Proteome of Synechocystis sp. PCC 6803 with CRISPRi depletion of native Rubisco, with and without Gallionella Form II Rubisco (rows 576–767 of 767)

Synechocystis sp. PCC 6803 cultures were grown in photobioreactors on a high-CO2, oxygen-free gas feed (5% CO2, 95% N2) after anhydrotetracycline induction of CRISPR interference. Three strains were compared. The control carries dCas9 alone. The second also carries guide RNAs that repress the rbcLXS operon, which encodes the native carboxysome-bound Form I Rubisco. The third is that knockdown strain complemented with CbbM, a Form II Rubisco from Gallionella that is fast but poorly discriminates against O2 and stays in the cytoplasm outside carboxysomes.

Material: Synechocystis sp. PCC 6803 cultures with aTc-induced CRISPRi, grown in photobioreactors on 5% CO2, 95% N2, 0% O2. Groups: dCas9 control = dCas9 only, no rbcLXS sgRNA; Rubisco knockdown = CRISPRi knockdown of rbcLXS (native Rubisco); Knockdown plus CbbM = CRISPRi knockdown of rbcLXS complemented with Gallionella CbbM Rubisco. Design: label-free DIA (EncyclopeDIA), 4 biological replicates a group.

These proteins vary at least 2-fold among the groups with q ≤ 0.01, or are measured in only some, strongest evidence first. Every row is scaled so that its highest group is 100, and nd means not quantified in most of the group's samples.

| gene | description | dCas9 control | Rubisco knockdown | Knockdown plus CbbM |
| --- | --- | --- | --- | --- |
| trpC | Indole-3-glycerol phosphate synthase | 89 | 39 | 100 |
| slr0645 | Slr0645 protein | 47 | 100 | 51 |
| ymxG | Processing protease | 90 | 38 | 100 |
| sll1757 | Sll1757 protein | 62 | 100 | 41 |
| psb27 | Photosystem II lipoprotein Psb27 | 68 | 100 | 39 |
| hoxY | Hydrogenase small subunit | 77 | 40 | 100 |
| rfbC | dTDP-4-dehydrorhamnose 3,5-epimerase | 100 | 48 | 70 |
| slr0697 | Slr0697 protein | 100 | 39 | 53 |
| slr0453 | Probable phosphoketolase | 85 | 38 | 100 |
| slr1103 | Slr1103 protein | 42 | 100 | 44 |
| fni | Isopentenyl-diphosphate delta-isomerase | 89 | 37 | 100 |
| rps1A | Small ribosomal subunit protein bS1A | 97 | 46 | 100 |
| slr1579 | Slr1579 protein | 100 | 28 | 56 |
| rre1 | Response regulator Rre1 | 43 | 100 | 46 |
| sll1489 | Sll1489 protein | 100 | 29 | 75 |
| sll5080 | Non-heme chloroperoxidase | 75 | 37 | 100 |
| sll0471 | Sll0471 protein | 42 | 100 | 28 |
| xthA | Exodeoxyribonuclease III | 98 | 39 | 100 |
| slr0619 | Slr0619 protein | 100 | 40 | 84 |
| gad | Glutamate decarboxylase | 100 | 39 | 63 |
| dtd3 | D-aminoacyl-tRNA deacylase | 100 | 44 | 94 |
| ssr1258 | UPF0150 protein ssr1258 | 35 | 100 | 66 |
| sfsA | Sugar fermentation stimulation protein homolog | 100 | 40 | 89 |
| epsB | Exopolysaccharide export protein | 45 | 100 | 46 |
| ndk | Nucleoside diphosphate kinase | 100 | 40 | 81 |
| slr0907 | Slr0907 protein | 100 | 41 | 93 |
| futA1 | Iron uptake protein A1 | 100 | 62 | 43 |
| slr1208 | Short-chain alcohol dehydrogenase family | 100 | 37 | 98 |
| ndhI | NAD(P)H-quinone oxidoreductase subunit I | 38 | 86 | 100 |
| ssl3829 | Ssl3829 protein | 100 | 32 | 98 |
| gatC | Glutamyl-tRNA(Gln) amidotransferase subunit C | 38 | 100 | 66 |
| htrA | Putative serine protease HtrA | 37 | 72 | 100 |
| sll1106 | Sll1106 protein | 46 | 100 | 32 |
| slr5110 | Uncharacterized protein | 37 | 100 | 58 |
| asnS | Asparagine--tRNA ligase | 71 | 38 | 100 |
| pilT | Twitching mobility protein | 47 | 100 | 42 |
| leuB | 3-isopropylmalate dehydrogenase | 100 | 41 | 88 |
| sll1979 | Sll1979 protein | 38 | 100 | 53 |
| sll1783 | Uncharacterized protein sll1783 | 45 | 100 | 43 |
| rpmB | Large ribosomal subunit protein bL28 | 100 | 37 | 91 |
| sll1770 | Uncharacterized protein sll1770 | 31 | 32 | 100 |
| cysC | Probable adenylyl-sulfate kinase | 37 | 48 | 100 |
| nusG | Transcription termination/antitermination protein NusG | 43 | 100 | 61 |
| ddpX | D-alanyl-D-alanine dipeptidase | 100 | 28 | 48 |
| drgA | Protein DrgA | 78 | 43 | 100 |
| rplQ | Large ribosomal subunit protein bL17 | 91 | 43 | 100 |
| morR | MorR protein | 47 | 100 | 42 |
| clpP3 | Probable ATP-dependent Clp protease proteolytic subunit 3 | 41 | 100 | 57 |
| sll0672 | Cation-transporting ATPase E1-E2 ATPase | 100 | 44 | 53 |
| sll0518 | Sll0518 protein | 52 | 100 | 43 |
| ssl0242 | Ssl0242 protein | 34 | 100 | 64 |
| sll1663 | Sll1663 protein | 40 | 100 | 59 |
| gyrB | DNA gyrase subunit B | 48 | 100 | 41 |
| sll1491 | Uncharacterized WD repeat-containing protein sll1491 | 100 | 36 | 60 |
| fbaA | Fructose-bisphosphate aldolase class 2 | 32 | 32 | 100 |
| slr0948 | Slr0948 protein | 52 | 100 | 44 |
| slr0592 | Slr0592 protein | 100 | 41 | 30 |
| ctaC | Cytochrome c oxidase subunit 2 | 70 | 100 | 40 |
| slr1098 | Slr1098 protein | 76 | 42 | 100 |
| sll0064 | Sll0064 protein | 61 | 100 | 47 |
| ftsY | Signal recognition particle receptor FtsY | 32 | 100 | 32 |
| slr1924 | D-alanyl-D-alanine carboxypeptidase | 96 | 38 | 100 |
| fabG | 3-oxoacyl-[acyl-carrier-protein] reductase | 46 | 100 | 47 |
| sll1390 | Sll1390 protein | 54 | 100 | 45 |
| bioB | Biotin synthase | 100 | 34 | 49 |
| ispE | 4-diphosphocytidyl-2-C-methyl-D-erythritol kinase | 100 | 39 | 54 |
| gmk | Guanylate kinase | 52 | 100 | 37 |
| ndhH | NAD(P)H-quinone oxidoreductase subunit H | 48 | 65 | 100 |
| deoC | Deoxyribose-phosphate aldolase | 81 | 43 | 100 |
| slr1261 | Uncharacterized protein slr1261 | 74 | 100 | 42 |
| sll1886 | Sll1886 protein | 42 | 100 | 53 |
| slr1322 | Metalloprotease slr1322 | 100 | 44 | 90 |
| slr1198 | Rehydrin | 52 | 100 | 49 |
| slr0689 | Slr0689 protein | 100 | 46 | 92 |
| gcvT | Aminomethyltransferase | 43 | 100 | 59 |
| rplC | Large ribosomal subunit protein uL3 | 100 | 45 | 99 |
| rbcR | Probable RuBisCO transcriptional regulator | 37 | 100 | 35 |
| slr0708 | Slr0708 protein | 100 | 41 | 75 |
| glyA | Serine hydroxymethyltransferase | 90 | 48 | 100 |
| slr1541 | Slr1541 protein | 100 | 42 | 90 |
| aspS | Aspartate--tRNA(Asp/Asn) ligase | 100 | 47 | 60 |
| psbQ | CyanoQ | 70 | 100 | 36 |
| slr7012 | Slr7012 protein | 100 | 43 | 61 |
| recA | Protein RecA | 51 | 100 | 44 |
| ssl2874 | Putative regulatory protein ssl2874 | 36 | 100 | 52 |
| slr1205 | Ferredoxin component | 59 | 100 | 50 |
| futA2 | Iron uptake protein A2 | 65 | 42 | 100 |
| infB | Translation initiation factor IF-2 | 48 | 100 | 57 |
| ilvC | Ketol-acid reductoisomerase (NADP(+)) | 97 | 48 | 100 |
| dnaE-N | DNA polymerase III subunit alpha | 83 | 36 | 100 |
| sll0558 | Ycf53-like protein | 62 | 100 | 37 |
| kaiC3 | Circadian clock protein KaiC3 | 100 | 33 | 50 |
| atpF | ATP synthase subunit b | 39 | 100 | 40 |
| slr0280 | Slr0280 protein | 100 | 44 | 80 |
| slr0111 | Slr0111 protein | 43 | 100 | 52 |
| slr1042 | CheY subfamily | 43 | 100 | 43 |
| clpC | ATP-dependent Clp protease regulatory subunit | 48 | 100 | 58 |
| slr1160 | Slr1160 protein | 45 | 100 | 55 |
| sll1173 | Sll1173 protein | 92 | 42 | 100 |
| rpoZ | DNA-directed RNA polymerase subunit omega | 41 | 100 | 59 |
| pilM | Membrane protein | 48 | 100 | 49 |
| slr1855 | Slr1855 protein | 100 | 43 | 99 |
| sll0216 | Sll0216 protein | 54 | 100 | 42 |
| slr0575 | Thylakoid membrane protein slr0575 | 60 | 100 | 46 |
| sll0069 | Sll0069 protein | 50 | 100 | 37 |
| glgA2 | Probable glycogen synthase 2 | 100 | 43 | 97 |
| slr1395 | Slr1395 protein | 99 | 42 | 100 |
| glcD | Glycolate oxidase subunit GlcD | 72 | 40 | 100 |
| slr0073 | Sensory transduction histidine kinase | 47 | 100 | 62 |
| adhA | Aldehyde reductase AdhA | 100 | 47 | 44 |
| slr0600 | Slr0600 protein | 73 | 44 | 100 |
| dapB | 4-hydroxy-tetrahydrodipicolinate reductase | 100 | 49 | 76 |
| slr5023 | Slr5023 protein | 100 | 37 | 88 |
| slr0208 | peptidylprolyl isomerase | 44 | 100 | 57 |
| ssr1480 | RNA-binding protein | 81 | 46 | 100 |
| ssr3304 | Ssr3304 protein | 48 | 100 | 69 |
| carB | Carbamoyl phosphate synthase large chain | 88 | 39 | 100 |
| rplE | Large ribosomal subunit protein uL5 | 99 | 46 | 100 |
| sll1542 | Sll1542 protein | 43 | 100 | 70 |
| me | Malic enzyme | 91 | 48 | 100 |
| sll1504 | Sll1504 protein | 40 | 100 | 55 |
| grpE | Protein GrpE | 41 | 100 | 66 |
| suhB | Inositol-1-monophosphatase | 100 | 40 | 78 |
| asd | Aspartate-semialdehyde dehydrogenase | 90 | 44 | 100 |
| sll1461 | Sll1461 protein | 83 | 42 | 100 |
| bioU | (S)-8-amino-7-oxononanoate synthase BioU | 100 | 46 | 79 |
| sll0188 | Sll0188 protein | 57 | 100 | 46 |
| acsA | Acetyl-coenzyme A synthetase | 100 | 37 | 78 |
| sll0359 | Sll0359 protein | 45 | 100 | 55 |
| trpD | Anthranilate phosphoribosyltransferase | 41 | 100 | 44 |
| argZ | Bifunctional arginine dihydrolase/ornithine cyclodeaminase ArgZ | 100 | 44 | 76 |
| queF | NADPH-dependent 7-cyano-7-deazaguanine reductase | 100 | 47 | 67 |
| ndbB | Demethylphylloquinone reductase NdbB | 46 | 100 | 68 |
| slr5126 | Uncharacterized protein | 40 | 100 | 82 |
| ccmK3 | Carboxysome shell protein CcmK3 | 56 | 100 | 46 |
| rpsE | Small ribosomal subunit protein uS5 | 94 | 45 | 100 |
| sll1188 | Sll1188 protein | 100 | 48 | 95 |
| rpsQ | Small ribosomal subunit protein uS17 | 70 | 100 | 40 |
| amiA | N-acetylmuramoyl-L-alanine amidase | 45 | 100 | 68 |
| sll6036 | ParA family chromosome partitioning protein | 87 | 49 | 100 |
| sll5034 | Sll5034 protein | 47 | 100 | 50 |
| menB | 1,4-dihydroxy-2-naphthoyl-CoA synthase | 100 | 44 | 64 |
| sll1771 | Sll1771 protein | 43 | 100 | 45 |
| sll1559 | Soluble hydrogenase 42 kD subunit | 74 | 43 | 100 |
| nplT | Neopullulanase | 100 | 42 | 83 |
| slr1066 | Slr1066 protein | 49 | 100 | 49 |
| yidC | Membrane protein insertase YidC | 100 | 45 | 62 |
| hlyB | HlyB family | 88 | 47 | 100 |
| slr0699 | Slr0699 protein | 45 | 100 | 70 |
| slr2004 | Slr2004 protein | 100 | 44 | 82 |
| ssl1972 | UPF0367 protein ssl1972 | 49 | 100 | 68 |
| slr0482 | Slr0482 protein | 100 | nd | 39 |
| cpcD | Phycobilisome 8.9 kDa linker polypeptide, phycocyanin-associated, rod | 100 | 67 | 49 |
| queA | S-adenosylmethionine:tRNA ribosyltransferase-isomerase | 40 | 77 | 100 |
| ubiX | Flavin prenyltransferase UbiX | 100 | 48 | 85 |
| ssl5113 | Uncharacterized protein | 48 | 100 | 58 |
| bchB | Protochlorophillide reductase 57 kD subunit | 100 | 75 | 42 |
| rplB | Large ribosomal subunit protein uL2 | 100 | 49 | 94 |
| sll5033 | Sll5033 protein | 59 | 100 | 45 |
| glmS | Glutamine--fructose-6-phosphate aminotransferase [isomerizing] | 73 | 49 | 100 |
| slr0093 | DnAJ-like protein slr0093 | 49 | 50 | 100 |
| slr1821 | Putative zinc metalloprotease slr1821 | 100 | 46 | 81 |
| slr1853 | Slr1853 protein | 49 | 100 | 60 |
| psaE | Photosystem I reaction center subunit IV | 67 | 100 | 49 |
| pgm | Phosphoglucomutase | 65 | 100 | 49 |
| slr0602 | Slr0602 protein | 46 | 100 | 87 |
| sll1142 | Sll1142 protein | 47 | 100 | 63 |
| slr1397 | Slr1397 protein | 42 | 100 | 45 |
| rplV | Large ribosomal subunit protein uL22 | 100 | 43 | 73 |
| rpsU | Small ribosomal subunit protein bS21 | 100 | 44 | 97 |
| ssr2201 | Ssr2201 protein | 51 | 45 | 100 |
| slr0418 | Slr0418 protein | 45 | 100 | 42 |
| argB | Acetylglutamate kinase | 47 | 53 | 100 |
| slr1196 | Slr1196 protein | 50 | 100 | 54 |
| sll0497 | Sll0497 protein | 100 | 50 | 100 |
| sll1306 | Sll1306 protein | 82 | 48 | 100 |
| sll0606 | Sll0606 protein | 81 | 100 | 50 |
| rplM | Large ribosomal subunit protein uL13 | 100 | 50 | 99 |
| coaBC | Coenzyme A biosynthesis bifunctional protein CoaBC | 100 | 58 | 49 |
| slr0677 | Putative biopolymer transport protein ExbB-like 2 | 100 | 48 | 79 |
| ssl1707 | Ssl1707 protein | 49 | 100 | 69 |
| psaC | Photosystem I iron-sulfur center | 83 | 100 | 50 |
| slr1970 | Slr1970 protein | 55 | 100 | 50 |
| ssr1600 | Ssr1600 protein | 100 | 81 | 48 |
| frr | Ribosome-recycling factor | 49 | 100 | 68 |
| sll1036 | Sll1036 protein | 77 | 50 | 100 |
| slr0487 | Slr0487 protein | 48 | 100 | 83 |
| psaD | Photosystem I reaction center subunit II | 100 | 86 | 49 |
| sll1109 | Sll1109 protein | 100 | 61 | 50 |
| slr0565 | Slr0565 protein | 49 | 100 | 88 |
| ssr3122 | Uncharacterized protein ssr3122 | 49 | 100 | 78 |
| sigA | RNA polymerase sigma factor SigA | 87 | 50 | 100 |